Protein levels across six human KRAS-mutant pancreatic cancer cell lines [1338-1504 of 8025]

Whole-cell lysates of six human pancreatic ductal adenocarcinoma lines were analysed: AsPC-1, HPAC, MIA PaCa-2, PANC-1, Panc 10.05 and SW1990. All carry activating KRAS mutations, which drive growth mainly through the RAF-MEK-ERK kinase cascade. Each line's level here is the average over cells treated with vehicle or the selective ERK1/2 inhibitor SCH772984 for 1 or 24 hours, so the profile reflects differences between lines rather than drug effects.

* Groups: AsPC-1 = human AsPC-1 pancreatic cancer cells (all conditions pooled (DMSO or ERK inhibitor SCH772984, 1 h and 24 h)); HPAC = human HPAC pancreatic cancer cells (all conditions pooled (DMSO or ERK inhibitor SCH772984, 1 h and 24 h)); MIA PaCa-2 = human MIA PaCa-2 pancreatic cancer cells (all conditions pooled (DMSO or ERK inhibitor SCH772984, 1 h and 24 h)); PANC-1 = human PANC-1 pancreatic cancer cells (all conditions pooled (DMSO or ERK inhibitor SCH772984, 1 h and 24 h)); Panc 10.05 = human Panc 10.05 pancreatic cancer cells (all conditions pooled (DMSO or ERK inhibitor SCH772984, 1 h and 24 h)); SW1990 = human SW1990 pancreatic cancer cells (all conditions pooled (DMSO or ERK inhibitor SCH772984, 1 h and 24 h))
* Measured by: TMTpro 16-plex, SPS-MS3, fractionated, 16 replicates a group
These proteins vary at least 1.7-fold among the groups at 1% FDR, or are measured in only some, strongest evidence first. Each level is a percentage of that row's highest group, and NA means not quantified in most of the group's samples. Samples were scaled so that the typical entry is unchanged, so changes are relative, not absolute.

* TANGO2	AsPC-1 = 100, HPAC = NA, MIA PaCa-2 = 22, PANC-1 = NA, Panc 10.05 = NA, SW1990 = 4
* RTN3	AsPC-1 = 4, HPAC = 100, MIA PaCa-2 = 5, PANC-1 = 19, Panc 10.05 = 6, SW1990 = 29
* POLK	AsPC-1 = 100, HPAC = 13, MIA PaCa-2 = 11, PANC-1 = 10, Panc 10.05 = 22, SW1990 = 4
* INPP5B	AsPC-1 = 79, HPAC = 17, MIA PaCa-2 = 27, PANC-1 = 37, Panc 10.05 = 4, SW1990 = 100
* PIMREG	AsPC-1 = 6, HPAC = 4, MIA PaCa-2 = 80, PANC-1 = 100, Panc 10.05 = NA, SW1990 = 14
* NECTIN1	AsPC-1 = 4, HPAC = 40, MIA PaCa-2 = NA, PANC-1 = NA, Panc 10.05 = NA, SW1990 = 100
* ATP1A3	AsPC-1 = NA, HPAC = NA, MIA PaCa-2 = NA, PANC-1 = 4, Panc 10.05 = NA, SW1990 = 100
* MID1IP1	AsPC-1 = 26, HPAC = 23, MIA PaCa-2 = NA, PANC-1 = 7, Panc 10.05 = 100, SW1990 = 4
* RBL1	AsPC-1 = 23, HPAC = 17, MIA PaCa-2 = 100, PANC-1 = 31, Panc 10.05 = 4, SW1990 = 72
* YEATS2	AsPC-1 = 36, HPAC = 4, MIA PaCa-2 = 100, PANC-1 = 32, Panc 10.05 = 35, SW1990 = 40
* KATNAL2	AsPC-1 = 17, HPAC = 58, MIA PaCa-2 = 4, PANC-1 = 19, Panc 10.05 = 14, SW1990 = 100
* ALKBH5	AsPC-1 = 32, HPAC = 41, MIA PaCa-2 = 100, PANC-1 = 55, Panc 10.05 = 4, SW1990 = 38
* ANKRD13A	AsPC-1 = 11, HPAC = 4, MIA PaCa-2 = 9, PANC-1 = 21, Panc 10.05 = 100, SW1990 = 6
* EPHX4	AsPC-1 = NA, HPAC = 100, MIA PaCa-2 = 85, PANC-1 = NA, Panc 10.05 = 7, SW1990 = 4
* NAGLU	AsPC-1 = 18, HPAC = 100, MIA PaCa-2 = 59, PANC-1 = 4, Panc 10.05 = 69, SW1990 = 54
* NMNAT1	AsPC-1 = 51, HPAC = 71, MIA PaCa-2 = 100, PANC-1 = 98, Panc 10.05 = 19, SW1990 = 4
* BLTP2	AsPC-1 = NA, HPAC = 4, MIA PaCa-2 = 84, PANC-1 = 100, Panc 10.05 = NA, SW1990 = 39
* TRIP6	AsPC-1 = 36, HPAC = 25, MIA PaCa-2 = 24, PANC-1 = 4, Panc 10.05 = 100, SW1990 = 96
* SKA1	AsPC-1 = 7, HPAC = 39, MIA PaCa-2 = 100, PANC-1 = 15, Panc 10.05 = 4, SW1990 = NA
* RAPGEF2	AsPC-1 = 4, HPAC = 100, MIA PaCa-2 = 14, PANC-1 = 6, Panc 10.05 = 19, SW1990 = 12
* ARHGAP27	AsPC-1 = 100, HPAC = 94, MIA PaCa-2 = 15, PANC-1 = 4, Panc 10.05 = 31, SW1990 = 16
* TST	AsPC-1 = 100, HPAC = 15, MIA PaCa-2 = 10, PANC-1 = 5, Panc 10.05 = 6, SW1990 = 4
* RNGTT	AsPC-1 = 21, HPAC = 29, MIA PaCa-2 = 70, PANC-1 = 100, Panc 10.05 = 4, SW1990 = 62
* DNAJC21	AsPC-1 = 65, HPAC = 100, MIA PaCa-2 = 26, PANC-1 = 74, Panc 10.05 = 42, SW1990 = 4
* IFNGR1	AsPC-1 = 100, HPAC = 4, MIA PaCa-2 = NA, PANC-1 = NA, Panc 10.05 = 21, SW1990 = 77
* BCL9	AsPC-1 = NA, HPAC = NA, MIA PaCa-2 = 100, PANC-1 = 52, Panc 10.05 = NA, SW1990 = 4
* DHRS4	AsPC-1 = 91, HPAC = 49, MIA PaCa-2 = 67, PANC-1 = 32, Panc 10.05 = 4, SW1990 = 100
* SGMS2	AsPC-1 = 43, HPAC = 4, MIA PaCa-2 = NA, PANC-1 = NA, Panc 10.05 = NA, SW1990 = 100
* FBXW9	AsPC-1 = NA, HPAC = NA, MIA PaCa-2 = 50, PANC-1 = 4, Panc 10.05 = 100, SW1990 = 51
* TNC	AsPC-1 = 15, HPAC = 4, MIA PaCa-2 = NA, PANC-1 = NA, Panc 10.05 = NA, SW1990 = 100
* TMEM11	AsPC-1 = 60, HPAC = 58, MIA PaCa-2 = 71, PANC-1 = 100, Panc 10.05 = 4, SW1990 = 6
* ARHGEF35	AsPC-1 = NA, HPAC = NA, MIA PaCa-2 = NA, PANC-1 = 4, Panc 10.05 = 100, SW1990 = NA
* NFATC2	AsPC-1 = 100, HPAC = 30, MIA PaCa-2 = NA, PANC-1 = 28, Panc 10.05 = 72, SW1990 = 4
* ALG12	AsPC-1 = NA, HPAC = 100, MIA PaCa-2 = 4, PANC-1 = 25, Panc 10.05 = 71, SW1990 = 13
* AKT2	AsPC-1 = 4, HPAC = 27, MIA PaCa-2 = 11, PANC-1 = 100, Panc 10.05 = 13, SW1990 = 10
* PALM2AKAP2	AsPC-1 = 95, HPAC = 60, MIA PaCa-2 = 4, PANC-1 = 4, Panc 10.05 = 86, SW1990 = 100
* ITGA10	AsPC-1 = NA, HPAC = 100, MIA PaCa-2 = NA, PANC-1 = 4, Panc 10.05 = NA, SW1990 = 11
* POF1B	AsPC-1 = 100, HPAC = 10, MIA PaCa-2 = NA, PANC-1 = NA, Panc 10.05 = 4, SW1990 = NA
* FN1	AsPC-1 = 4, HPAC = 27, MIA PaCa-2 = 10, PANC-1 = 22, Panc 10.05 = 20, SW1990 = 100
* TFPT	AsPC-1 = 4, HPAC = 24, MIA PaCa-2 = 25, PANC-1 = 100, Panc 10.05 = NA, SW1990 = 37
* IKBKB	AsPC-1 = 67, HPAC = 100, MIA PaCa-2 = 63, PANC-1 = 4, Panc 10.05 = 13, SW1990 = 25
* USP37	AsPC-1 = NA, HPAC = NA, MIA PaCa-2 = 56, PANC-1 = 100, Panc 10.05 = 4, SW1990 = 42
* SLC15A1	AsPC-1 = 100, HPAC = 4, MIA PaCa-2 = NA, PANC-1 = NA, Panc 10.05 = NA, SW1990 = NA
* WWTR1	AsPC-1 = 4, HPAC = 9, MIA PaCa-2 = 94, PANC-1 = 100, Panc 10.05 = 69, SW1990 = 24
* MLPH	AsPC-1 = NA, HPAC = 100, MIA PaCa-2 = 14, PANC-1 = 21, Panc 10.05 = 4, SW1990 = 39
* FAM185A	AsPC-1 = 100, HPAC = NA, MIA PaCa-2 = 4, PANC-1 = NA, Panc 10.05 = NA, SW1990 = 29
* LDAH	AsPC-1 = 40, HPAC = 48, MIA PaCa-2 = 17, PANC-1 = 4, Panc 10.05 = 30, SW1990 = 100
* MROH1	AsPC-1 = 86, HPAC = 100, MIA PaCa-2 = NA, PANC-1 = NA, Panc 10.05 = 34, SW1990 = 4
* CAB39L	AsPC-1 = NA, HPAC = 100, MIA PaCa-2 = 4, PANC-1 = 7, Panc 10.05 = NA, SW1990 = NA
* ASF1B	AsPC-1 = 12, HPAC = NA, MIA PaCa-2 = 100, PANC-1 = 4, Panc 10.05 = 25, SW1990 = 13
* BCL3	AsPC-1 = 100, HPAC = NA, MIA PaCa-2 = 18, PANC-1 = 7, Panc 10.05 = 4, SW1990 = 50
* ELF2	AsPC-1 = 6, HPAC = 10, MIA PaCa-2 = 7, PANC-1 = 4, Panc 10.05 = NA, SW1990 = 100
* EVI5L	AsPC-1 = 4, HPAC = 61, MIA PaCa-2 = 46, PANC-1 = NA, Panc 10.05 = NA, SW1990 = 100
* VPS39	AsPC-1 = 64, HPAC = 28, MIA PaCa-2 = 27, PANC-1 = 100, Panc 10.05 = 79, SW1990 = 4
* SUV39H2	AsPC-1 = 4, HPAC = 5, MIA PaCa-2 = 100, PANC-1 = NA, Panc 10.05 = NA, SW1990 = NA
* TXNDC15	AsPC-1 = 64, HPAC = 39, MIA PaCa-2 = 100, PANC-1 = 4, Panc 10.05 = 93, SW1990 = 18
* SLC39A11	AsPC-1 = 100, HPAC = 50, MIA PaCa-2 = 4, PANC-1 = 97, Panc 10.05 = 36, SW1990 = 6
* FSD1	AsPC-1 = NA, HPAC = NA, MIA PaCa-2 = 100, PANC-1 = 4, Panc 10.05 = NA, SW1990 = NA
* AMZ2	AsPC-1 = 63, HPAC = 11, MIA PaCa-2 = 100, PANC-1 = 4, Panc 10.05 = 53, SW1990 = 33
* SLC14A1	AsPC-1 = 100, HPAC = 3, MIA PaCa-2 = NA, PANC-1 = NA, Panc 10.05 = NA, SW1990 = NA
* WFS1	AsPC-1 = 12, HPAC = 4, MIA PaCa-2 = 11, PANC-1 = 100, Panc 10.05 = 13, SW1990 = 10
* INPP5A	AsPC-1 = 4, HPAC = 41, MIA PaCa-2 = NA, PANC-1 = 100, Panc 10.05 = NA, SW1990 = 65
* PHGDH	AsPC-1 = NA, HPAC = 41, MIA PaCa-2 = 33, PANC-1 = 65, Panc 10.05 = 4, SW1990 = 100
* RAB32	AsPC-1 = 6, HPAC = 7, MIA PaCa-2 = 9, PANC-1 = 23, Panc 10.05 = 4, SW1990 = 100
* CABIN1	AsPC-1 = 4, HPAC = 100, MIA PaCa-2 = 69, PANC-1 = 28, Panc 10.05 = NA, SW1990 = 72
* FBXO6	AsPC-1 = NA, HPAC = 7, MIA PaCa-2 = 39, PANC-1 = 100, Panc 10.05 = 4, SW1990 = 27
* HEG1	AsPC-1 = NA, HPAC = NA, MIA PaCa-2 = NA, PANC-1 = 4, Panc 10.05 = 7, SW1990 = 100
* FAM241A	AsPC-1 = 100, HPAC = 45, MIA PaCa-2 = NA, PANC-1 = 4, Panc 10.05 = 33, SW1990 = 21
* INTS8	AsPC-1 = 28, HPAC = 21, MIA PaCa-2 = 25, PANC-1 = 38, Panc 10.05 = 100, SW1990 = 4
* GPRASP2	AsPC-1 = NA, HPAC = NA, MIA PaCa-2 = 100, PANC-1 = 4, Panc 10.05 = NA, SW1990 = NA
* OSBPL1A	AsPC-1 = 100, HPAC = 24, MIA PaCa-2 = 26, PANC-1 = 22, Panc 10.05 = 4, SW1990 = 14
* PTPRA	AsPC-1 = 100, HPAC = 8, MIA PaCa-2 = 4, PANC-1 = 7, Panc 10.05 = 10, SW1990 = 12
* ATXN1L	AsPC-1 = 13, HPAC = 16, MIA PaCa-2 = 100, PANC-1 = 4, Panc 10.05 = 8, SW1990 = 11
* TRAPPC5	AsPC-1 = 100, HPAC = 42, MIA PaCa-2 = 52, PANC-1 = 94, Panc 10.05 = 4, SW1990 = 15
* ALDH3B1	AsPC-1 = 100, HPAC = 23, MIA PaCa-2 = 4, PANC-1 = NA, Panc 10.05 = 30, SW1990 = 25
* ESRRA	AsPC-1 = 80, HPAC = 100, MIA PaCa-2 = 4, PANC-1 = NA, Panc 10.05 = NA, SW1990 = 13
* TSPAN13	AsPC-1 = NA, HPAC = 100, MIA PaCa-2 = NA, PANC-1 = 63, Panc 10.05 = NA, SW1990 = 4
* WWP1	AsPC-1 = 21, HPAC = 100, MIA PaCa-2 = 21, PANC-1 = 4, Panc 10.05 = 9, SW1990 = 22
* MBP	AsPC-1 = 28, HPAC = 91, MIA PaCa-2 = 20, PANC-1 = 100, Panc 10.05 = 75, SW1990 = 4
* DNAH3	AsPC-1 = NA, HPAC = 4, MIA PaCa-2 = NA, PANC-1 = 100, Panc 10.05 = NA, SW1990 = 50
* NUDT2	AsPC-1 = 62, HPAC = 67, MIA PaCa-2 = 4, PANC-1 = 52, Panc 10.05 = 100, SW1990 = 15
* RMC1	AsPC-1 = 61, HPAC = 9, MIA PaCa-2 = 30, PANC-1 = 100, Panc 10.05 = 4, SW1990 = 22
* F11R	AsPC-1 = 39, HPAC = 100, MIA PaCa-2 = 4, PANC-1 = 26, Panc 10.05 = 64, SW1990 = 15
* BICD1	AsPC-1 = 100, HPAC = NA, MIA PaCa-2 = 15, PANC-1 = 27, Panc 10.05 = 7, SW1990 = 4
* JPH1	AsPC-1 = 21, HPAC = 11, MIA PaCa-2 = NA, PANC-1 = NA, Panc 10.05 = 100, SW1990 = 4
* AASS	AsPC-1 = 22, HPAC = 68, MIA PaCa-2 = 4, PANC-1 = 8, Panc 10.05 = 100, SW1990 = 27
* ZFAND1	AsPC-1 = 4, HPAC = 97, MIA PaCa-2 = 23, PANC-1 = 39, Panc 10.05 = 36, SW1990 = 100
* PHACTR2	AsPC-1 = 100, HPAC = 4, MIA PaCa-2 = 34, PANC-1 = 12, Panc 10.05 = 7, SW1990 = 7
* YAE1	AsPC-1 = 94, HPAC = 43, MIA PaCa-2 = 53, PANC-1 = 100, Panc 10.05 = 4, SW1990 = 58
* HAUS4	AsPC-1 = 23, HPAC = 11, MIA PaCa-2 = 100, PANC-1 = 24, Panc 10.05 = 4, SW1990 = 11
* SNX16	AsPC-1 = NA, HPAC = NA, MIA PaCa-2 = NA, PANC-1 = 4, Panc 10.05 = 100, SW1990 = 20
* AGPAT2	AsPC-1 = 100, HPAC = 27, MIA PaCa-2 = 16, PANC-1 = NA, Panc 10.05 = NA, SW1990 = 4
* OARD1	AsPC-1 = 30, HPAC = 13, MIA PaCa-2 = 44, PANC-1 = 14, Panc 10.05 = 100, SW1990 = 4
* ZNHIT6	AsPC-1 = 16, HPAC = 16, MIA PaCa-2 = 15, PANC-1 = 100, Panc 10.05 = 5, SW1990 = 4
* PPCDC	AsPC-1 = 7, HPAC = 16, MIA PaCa-2 = 4, PANC-1 = 45, Panc 10.05 = 100, SW1990 = NA
* HIF1AN	AsPC-1 = 30, HPAC = 38, MIA PaCa-2 = 35, PANC-1 = 100, Panc 10.05 = 39, SW1990 = 4
* CETN3	AsPC-1 = 47, HPAC = 18, MIA PaCa-2 = 100, PANC-1 = 28, Panc 10.05 = 4, SW1990 = 47
* SNCB	AsPC-1 = 66, HPAC = NA, MIA PaCa-2 = 33, PANC-1 = 100, Panc 10.05 = 4, SW1990 = 55
* ANKRD40	AsPC-1 = 93, HPAC = 4, MIA PaCa-2 = 31, PANC-1 = 7, Panc 10.05 = 93, SW1990 = 100
* AKAP13	AsPC-1 = 100, HPAC = 29, MIA PaCa-2 = 4, PANC-1 = 85, Panc 10.05 = 11, SW1990 = 36
* ACD	AsPC-1 = 4, HPAC = NA, MIA PaCa-2 = 49, PANC-1 = 45, Panc 10.05 = 26, SW1990 = 100
* EPHB4	AsPC-1 = 15, HPAC = 44, MIA PaCa-2 = 17, PANC-1 = 100, Panc 10.05 = 17, SW1990 = 4
* CASP1	AsPC-1 = NA, HPAC = NA, MIA PaCa-2 = 63, PANC-1 = 4, Panc 10.05 = 27, SW1990 = 100
* DPYSL2	AsPC-1 = 100, HPAC = 42, MIA PaCa-2 = 14, PANC-1 = 40, Panc 10.05 = 4, SW1990 = 73
* CDKN2AIPNL	AsPC-1 = 4, HPAC = 7, MIA PaCa-2 = 100, PANC-1 = 22, Panc 10.05 = NA, SW1990 = 11
* FBXL2	AsPC-1 = 4, HPAC = 24, MIA PaCa-2 = NA, PANC-1 = NA, Panc 10.05 = NA, SW1990 = 100
* HTRA2	AsPC-1 = 9, HPAC = 10, MIA PaCa-2 = 100, PANC-1 = 5, Panc 10.05 = 5, SW1990 = 4
* EFNB1	AsPC-1 = 100, HPAC = 8, MIA PaCa-2 = 4, PANC-1 = 15, Panc 10.05 = NA, SW1990 = 50
* PLGRKT	AsPC-1 = 31, HPAC = 4, MIA PaCa-2 = NA, PANC-1 = NA, Panc 10.05 = 15, SW1990 = 100
* UPRT	AsPC-1 = 4, HPAC = NA, MIA PaCa-2 = 52, PANC-1 = 100, Panc 10.05 = 63, SW1990 = 14
* NFIB	AsPC-1 = 15, HPAC = 9, MIA PaCa-2 = 14, PANC-1 = 4, Panc 10.05 = 65, SW1990 = 100
* MUTYH	AsPC-1 = 47, HPAC = NA, MIA PaCa-2 = 37, PANC-1 = 4, Panc 10.05 = 100, SW1990 = NA
* P3H4	AsPC-1 = NA, HPAC = 4, MIA PaCa-2 = 100, PANC-1 = 33, Panc 10.05 = NA, SW1990 = 30
* ARHGDIA	AsPC-1 = 4, HPAC = 14, MIA PaCa-2 = 17, PANC-1 = 21, Panc 10.05 = 12, SW1990 = 100
* HOOK3	AsPC-1 = 27, HPAC = 22, MIA PaCa-2 = 100, PANC-1 = 34, Panc 10.05 = 4, SW1990 = 87
* CCDC102A	AsPC-1 = NA, HPAC = 4, MIA PaCa-2 = 100, PANC-1 = 73, Panc 10.05 = 84, SW1990 = 44
* DPYD	AsPC-1 = NA, HPAC = 5, MIA PaCa-2 = 100, PANC-1 = NA, Panc 10.05 = 52, SW1990 = 4
* POP7	AsPC-1 = 13, HPAC = 93, MIA PaCa-2 = 4, PANC-1 = 100, Panc 10.05 = 9, SW1990 = 13
* CAMKMT	AsPC-1 = 14, HPAC = 27, MIA PaCa-2 = 100, PANC-1 = 13, Panc 10.05 = 4, SW1990 = 12
* TOMM6	AsPC-1 = NA, HPAC = 100, MIA PaCa-2 = 39, PANC-1 = 4, Panc 10.05 = NA, SW1990 = NA
* FUT11	AsPC-1 = NA, HPAC = 23, MIA PaCa-2 = NA, PANC-1 = 100, Panc 10.05 = NA, SW1990 = 4
* TOMM20	AsPC-1 = 100, HPAC = 38, MIA PaCa-2 = 38, PANC-1 = 5, Panc 10.05 = 44, SW1990 = 11
* PSMB8	AsPC-1 = 41, HPAC = 30, MIA PaCa-2 = 5, PANC-1 = 27, Panc 10.05 = 92, SW1990 = 100
* GLUL	AsPC-1 = NA, HPAC = 100, MIA PaCa-2 = NA, PANC-1 = 4, Panc 10.05 = NA, SW1990 = 22
* HASPIN	AsPC-1 = 20, HPAC = 5, MIA PaCa-2 = 100, PANC-1 = 9, Panc 10.05 = 83, SW1990 = 5
* NAB1	AsPC-1 = 100, HPAC = 90, MIA PaCa-2 = 14, PANC-1 = 11, Panc 10.05 = 5, SW1990 = 36
* PIBF1	AsPC-1 = 100, HPAC = 19, MIA PaCa-2 = 38, PANC-1 = 29, Panc 10.05 = 5, SW1990 = 62
* APBA3	AsPC-1 = NA, HPAC = NA, MIA PaCa-2 = 33, PANC-1 = 5, Panc 10.05 = 33, SW1990 = 100
* SDHAF3	AsPC-1 = 100, HPAC = 5, MIA PaCa-2 = 69, PANC-1 = 34, Panc 10.05 = 23, SW1990 = 5
* GPSM1	AsPC-1 = NA, HPAC = 7, MIA PaCa-2 = 100, PANC-1 = 43, Panc 10.05 = 5, SW1990 = 20
* NEO1	AsPC-1 = 7, HPAC = 5, MIA PaCa-2 = 5, PANC-1 = NA, Panc 10.05 = 100, SW1990 = 9
* TMLHE	AsPC-1 = 88, HPAC = 79, MIA PaCa-2 = 17, PANC-1 = 100, Panc 10.05 = 69, SW1990 = 5
* DPH6	AsPC-1 = 100, HPAC = NA, MIA PaCa-2 = 5, PANC-1 = 42, Panc 10.05 = 19, SW1990 = NA
* ANKRD50	AsPC-1 = 5, HPAC = 38, MIA PaCa-2 = 100, PANC-1 = 13, Panc 10.05 = 7, SW1990 = 18
* DSC2	AsPC-1 = 100, HPAC = 40, MIA PaCa-2 = 27, PANC-1 = 7, Panc 10.05 = 39, SW1990 = 5
* CTNNBIP1	AsPC-1 = 54, HPAC = 100, MIA PaCa-2 = NA, PANC-1 = 7, Panc 10.05 = 6, SW1990 = 5
* OSTM1	AsPC-1 = 24, HPAC = 5, MIA PaCa-2 = 37, PANC-1 = 100, Panc 10.05 = 15, SW1990 = 9
* GABARAPL2	AsPC-1 = 5, HPAC = 90, MIA PaCa-2 = 80, PANC-1 = 31, Panc 10.05 = 100, SW1990 = 99
* SCPEP1	AsPC-1 = 23, HPAC = 38, MIA PaCa-2 = 39, PANC-1 = 100, Panc 10.05 = 5, SW1990 = 18
* RIN2	AsPC-1 = 100, HPAC = 5, MIA PaCa-2 = NA, PANC-1 = NA, Panc 10.05 = 16, SW1990 = 27
* MICA	AsPC-1 = NA, HPAC = 5, MIA PaCa-2 = 9, PANC-1 = 100, Panc 10.05 = NA, SW1990 = 25
* GOLPH3L	AsPC-1 = 32, HPAC = 31, MIA PaCa-2 = 16, PANC-1 = 5, Panc 10.05 = 7, SW1990 = 100
* ZFP36L1	AsPC-1 = 21, HPAC = 27, MIA PaCa-2 = 47, PANC-1 = 5, Panc 10.05 = 100, SW1990 = 33
* PLCD3	AsPC-1 = 100, HPAC = 53, MIA PaCa-2 = NA, PANC-1 = NA, Panc 10.05 = 5, SW1990 = 53
* CCDC190	AsPC-1 = NA, HPAC = NA, MIA PaCa-2 = 100, PANC-1 = NA, Panc 10.05 = NA, SW1990 = 5
* TRIM16	AsPC-1 = 5, HPAC = 28, MIA PaCa-2 = NA, PANC-1 = 5, Panc 10.05 = 100, SW1990 = 92
* PLCB3	AsPC-1 = 100, HPAC = 20, MIA PaCa-2 = 23, PANC-1 = 5, Panc 10.05 = 14, SW1990 = 39
* SKA3	AsPC-1 = 5, HPAC = 20, MIA PaCa-2 = 100, PANC-1 = 12, Panc 10.05 = 24, SW1990 = 9
* SNAPC3	AsPC-1 = 5, HPAC = 11, MIA PaCa-2 = 9, PANC-1 = 11, Panc 10.05 = 8, SW1990 = 100
* SPRED2	AsPC-1 = 7, HPAC = NA, MIA PaCa-2 = 5, PANC-1 = 28, Panc 10.05 = 30, SW1990 = 100
* FAM168B	AsPC-1 = 13, HPAC = 100, MIA PaCa-2 = NA, PANC-1 = 5, Panc 10.05 = 53, SW1990 = 13
* TSPAN9	AsPC-1 = NA, HPAC = 5, MIA PaCa-2 = 52, PANC-1 = NA, Panc 10.05 = 100, SW1990 = 30
* SPRY1	AsPC-1 = 10, HPAC = 28, MIA PaCa-2 = 13, PANC-1 = 100, Panc 10.05 = NA, SW1990 = 5
* FMC1	AsPC-1 = 61, HPAC = 100, MIA PaCa-2 = 69, PANC-1 = 61, Panc 10.05 = 9, SW1990 = 5
* SSBP3	AsPC-1 = 24, HPAC = 31, MIA PaCa-2 = 100, PANC-1 = 16, Panc 10.05 = 5, SW1990 = 16
* CAMK2D	AsPC-1 = 63, HPAC = 100, MIA PaCa-2 = 5, PANC-1 = 17, Panc 10.05 = 23, SW1990 = 17
* TNK2	AsPC-1 = 19, HPAC = 58, MIA PaCa-2 = 8, PANC-1 = 5, Panc 10.05 = NA, SW1990 = 100
* USP30	AsPC-1 = 19, HPAC = 5, MIA PaCa-2 = 100, PANC-1 = 7, Panc 10.05 = 26, SW1990 = NA
* CRTAP	AsPC-1 = 22, HPAC = 27, MIA PaCa-2 = 63, PANC-1 = 100, Panc 10.05 = 5, SW1990 = 36
* DEAF1	AsPC-1 = NA, HPAC = NA, MIA PaCa-2 = 100, PANC-1 = 6, Panc 10.05 = NA, SW1990 = 5
* OPHN1	AsPC-1 = 5, HPAC = 14, MIA PaCa-2 = NA, PANC-1 = 100, Panc 10.05 = 28, SW1990 = 84
* CDH11	AsPC-1 = 5, HPAC = 7, MIA PaCa-2 = NA, PANC-1 = NA, Panc 10.05 = NA, SW1990 = 100
* TYSND1	AsPC-1 = 56, HPAC = 100, MIA PaCa-2 = 87, PANC-1 = 67, Panc 10.05 = 86, SW1990 = 5
* B4GALT4	AsPC-1 = 6, HPAC = 100, MIA PaCa-2 = 15, PANC-1 = 42, Panc 10.05 = 5, SW1990 = NA
* GNPDA2	AsPC-1 = 15, HPAC = 52, MIA PaCa-2 = 15, PANC-1 = 33, Panc 10.05 = 100, SW1990 = 5
* CCNL1	AsPC-1 = 79, HPAC = 23, MIA PaCa-2 = 50, PANC-1 = 29, Panc 10.05 = 100, SW1990 = 5
* PLEKHM2	AsPC-1 = 5, HPAC = 48, MIA PaCa-2 = 100, PANC-1 = 66, Panc 10.05 = 9, SW1990 = 5